# Phospholipid species across diet, carcinogen exposure and tumor tissue in C57BL/6N mouse liver

Male C57BL/6N mice were fed either a control diet or a 60% high-fat diet from six weeks of age and sampled at about 35 weeks. Within the high-fat group, some mice had received a single injection of the liver carcinogen diethylnitrosamine (DEN) at two weeks of age; from these mice, hepatocellular carcinoma tissue and the adjacent non-tumor liver were collected separately. Other mice received only a saline injection. Glycerophospholipids, including phosphatidylcholines, phosphatidylethanolamines, phosphatidylinositols, phosphatidylserines and phosphatidylglycerols, were measured in negative-ion mode.

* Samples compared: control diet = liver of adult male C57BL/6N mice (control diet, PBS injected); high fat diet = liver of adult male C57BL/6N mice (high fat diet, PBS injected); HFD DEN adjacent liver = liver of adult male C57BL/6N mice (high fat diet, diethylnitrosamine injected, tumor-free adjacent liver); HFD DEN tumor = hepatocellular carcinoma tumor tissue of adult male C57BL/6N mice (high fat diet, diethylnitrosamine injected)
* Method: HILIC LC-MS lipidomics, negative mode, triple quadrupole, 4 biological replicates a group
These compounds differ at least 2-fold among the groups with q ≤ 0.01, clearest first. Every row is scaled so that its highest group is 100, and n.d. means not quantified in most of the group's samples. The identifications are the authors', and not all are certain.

* PI 18:0_18:1  control diet = 11, high fat diet = 19, HFD DEN adjacent liver = 29, HFD DEN tumor = 100
* PC O-16:0_18:0  control diet = 18, high fat diet = 31, HFD DEN adjacent liver = 30, HFD DEN tumor = 100
* PC 20:4_20:4  control diet = 100, high fat diet = 52, HFD DEN adjacent liver = 65, HFD DEN tumor = 11
* PE 18:0_22:6  control diet = 20, high fat diet = 28, HFD DEN adjacent liver = 27, HFD DEN tumor = 100
* PI 16:0_18:1  control diet = 16, high fat diet = 30, HFD DEN adjacent liver = 30, HFD DEN tumor = 100
* PC P-16:0_18:0  control diet = 19, high fat diet = 33, HFD DEN adjacent liver = 35, HFD DEN tumor = 100
* PC 14:0_18:0  control diet = 24, high fat diet = 31, HFD DEN adjacent liver = 32, HFD DEN tumor = 100
* PE 18:3_20:3  control diet = 100, high fat diet = 14, HFD DEN adjacent liver = 30, HFD DEN tumor = 6
* PI 18:0_22:6  control diet = 22, high fat diet = 26, HFD DEN adjacent liver = 29, HFD DEN tumor = 100
* PG 18:2_18:3  control diet = 100, high fat diet = 17, HFD DEN adjacent liver = 8, HFD DEN tumor = 9
* PG 18:0_18:1  control diet = 15, high fat diet = 22, HFD DEN adjacent liver = 22, HFD DEN tumor = 100
* PC 18:2_20:3  control diet = 100, high fat diet = 55, HFD DEN adjacent liver = 92, HFD DEN tumor = 25
* PC 18:2_18:2  control diet = 100, high fat diet = 34, HFD DEN adjacent liver = 57, HFD DEN tumor = 17
* PE 18:3_20:4  control diet = 100, high fat diet = 27, HFD DEN adjacent liver = 31, HFD DEN tumor = 18
* PC 18:2_18:3  control diet = 100, high fat diet = 22, HFD DEN adjacent liver = 35, HFD DEN tumor = 15
* PE 18:3_22:6  control diet = 100, high fat diet = 18, HFD DEN adjacent liver = 19, HFD DEN tumor = 12
* PC 20:4_22:6  control diet = 100, high fat diet = 59, HFD DEN adjacent liver = 78, HFD DEN tumor = 22
* PC P-16:0_20:5  control diet = 75, high fat diet = 77, HFD DEN adjacent liver = 100, HFD DEN tumor = 25
* PC 20:3_20:4  control diet = 97, high fat diet = 73, HFD DEN adjacent liver = 100, HFD DEN tumor = 27
* PE 16:0_18:1  control diet = 35, high fat diet = 30, HFD DEN adjacent liver = 31, HFD DEN tumor = 100
* PC 16:1_18:2  control diet = 100, high fat diet = 36, HFD DEN adjacent liver = 50, HFD DEN tumor = 23
* PE 18:2_20:5  control diet = 100, high fat diet = 30, HFD DEN adjacent liver = 47, HFD DEN tumor = 17
* PC 18:0_20:2  control diet = 35, high fat diet = 42, HFD DEN adjacent liver = 47, HFD DEN tumor = 100
* PC 18:2_20:4  control diet = 100, high fat diet = 69, HFD DEN adjacent liver = 83, HFD DEN tumor = 30
* PS 18:3_20:4  control diet = 100, high fat diet = 47, HFD DEN adjacent liver = 57, HFD DEN tumor = 21
* PE 18:2_18:2  control diet = 100, high fat diet = 26, HFD DEN adjacent liver = 41, HFD DEN tumor = 19
* PI 16:0_22:6  control diet = 23, high fat diet = 28, HFD DEN adjacent liver = 18, HFD DEN tumor = 100
* PG 18:0_20:2  control diet = 20, high fat diet = 33, HFD DEN adjacent liver = 40, HFD DEN tumor = 100
* PC 14:0_16:0  control diet = 50, high fat diet = 50, HFD DEN adjacent liver = 40, HFD DEN tumor = 100
* PC 18:2_22:6  control diet = 100, high fat diet = 39, HFD DEN adjacent liver = 46, HFD DEN tumor = 20
* PG 16:1_18:2  control diet = 100, high fat diet = 39, HFD DEN adjacent liver = 42, HFD DEN tumor = 19
* PE 20:1_20:5  control diet = 34, high fat diet = 35, HFD DEN adjacent liver = 38, HFD DEN tumor = 100
* PG 14:0_18:2  control diet = 100, high fat diet = 32, HFD DEN adjacent liver = 34, HFD DEN tumor = 22
* PE 16:1_18:2  control diet = 100, high fat diet = 28, HFD DEN adjacent liver = 37, HFD DEN tumor = 23
* PE 16:1_20:4  control diet = 100, high fat diet = 51, HFD DEN adjacent liver = 47, HFD DEN tumor = 30
* PC 20:1_22:6  control diet = 100, high fat diet = 71, HFD DEN adjacent liver = 96, HFD DEN tumor = 37
* PE 20:4_22:4  control diet = 100, high fat diet = 71, HFD DEN adjacent liver = 69, HFD DEN tumor = 30
* PC 18:2_20:1  control diet = 100, high fat diet = 48, HFD DEN adjacent liver = 81, HFD DEN tumor = 30
* PE 18:1_18:1  control diet = 44, high fat diet = 37, HFD DEN adjacent liver = 46, HFD DEN tumor = 100
* PC 18:1_22:6  control diet = 100, high fat diet = 93, HFD DEN adjacent liver = 89, HFD DEN tumor = 43
* PC 18:1_18:2  control diet = 100, high fat diet = 54, HFD DEN adjacent liver = 73, HFD DEN tumor = 34
* PE O-18:0_18:1  control diet = 43, high fat diet = 38, HFD DEN adjacent liver = 45, HFD DEN tumor = 100
* PC 18:2_20:2  control diet = 100, high fat diet = 44, HFD DEN adjacent liver = 65, HFD DEN tumor = 29
* LPE 20:5  control diet = 100, high fat diet = 42, HFD DEN adjacent liver = 71, HFD DEN tumor = 31
* PE 18:0_20:3  control diet = 45, high fat diet = 61, HFD DEN adjacent liver = 79, HFD DEN tumor = 100
* PC 18:1_20:3  control diet = 68, high fat diet = 78, HFD DEN adjacent liver = 100, HFD DEN tumor = 41
* PE 14:0_18:1  control diet = 48, high fat diet = 32, HFD DEN adjacent liver = 33, HFD DEN tumor = 100
* PI 18:1_18:1  control diet = 41, high fat diet = 43, HFD DEN adjacent liver = 59, HFD DEN tumor = 100
* PC 20:1_20:3  control diet = 64, high fat diet = 59, HFD DEN adjacent liver = 100, HFD DEN tumor = 33
* PC 20:4_22:4  control diet = 100, high fat diet = 83, HFD DEN adjacent liver = 94, HFD DEN tumor = 34
* PS 18:0_22:6  control diet = 45, high fat diet = 36, HFD DEN adjacent liver = 44, HFD DEN tumor = 100
* PE 18:1_20:5  control diet = 100, high fat diet = 51, HFD DEN adjacent liver = 67, HFD DEN tumor = 34
* PS 16:0_20:4  control diet = 100, high fat diet = 67, HFD DEN adjacent liver = 73, HFD DEN tumor = 38
* PI 18:0_20:3  control diet = 49, high fat diet = 71, HFD DEN adjacent liver = 100, HFD DEN tumor = 78
* PE 18:0_18:1  control diet = 49, high fat diet = 46, HFD DEN adjacent liver = 49, HFD DEN tumor = 100
* PE 18:0_22:4  control diet = 44, high fat diet = 74, HFD DEN adjacent liver = 67, HFD DEN tumor = 100
* PE 18:1_18:2  control diet = 100, high fat diet = 55, HFD DEN adjacent liver = 78, HFD DEN tumor = 41
* PE 18:0_20:1  control diet = 45, high fat diet = 52, HFD DEN adjacent liver = 61, HFD DEN tumor = 100
* PE 18:0_18:3  control diet = 100, high fat diet = 41, HFD DEN adjacent liver = 55, HFD DEN tumor = 98
* PE 18:1_22:1  control diet = 49, high fat diet = 42, HFD DEN adjacent liver = 54, HFD DEN tumor = 100
* PC 18:1_20:5  control diet = 100, high fat diet = 71, HFD DEN adjacent liver = 69, HFD DEN tumor = 42
* PE P-18:0_20:4  control diet = 47, high fat diet = 68, HFD DEN adjacent liver = 73, HFD DEN tumor = 100
* LPE 18:2  control diet = 100, high fat diet = 46, HFD DEN adjacent liver = 73, HFD DEN tumor = 46
* PI 18:1_20:4  control diet = 70, high fat diet = 68, HFD DEN adjacent liver = 100, HFD DEN tumor = 48
* PE O-18:0_22:6  control diet = 49, high fat diet = 56, HFD DEN adjacent liver = 53, HFD DEN tumor = 100
* PE 20:2_20:4  control diet = 100, high fat diet = 82, HFD DEN adjacent liver = 94, HFD DEN tumor = 49

Species that peak in control-diet liver mostly carry linoleate, linolenate or dihomo-gamma-linolenate chains (PC 18:2_18:3, PE 18:3_20:3, PG 18:2_18:3). This fits a difference in dietary fatty acid supply between the two diets. Tumor tissue instead peaks mostly for species carrying a saturated chain such as palmitate or stearate, for example PI 18:0_18:1, PE 16:0_18:1 and PE 18:0_22:6; tumor and surrounding liver also differ in cell composition.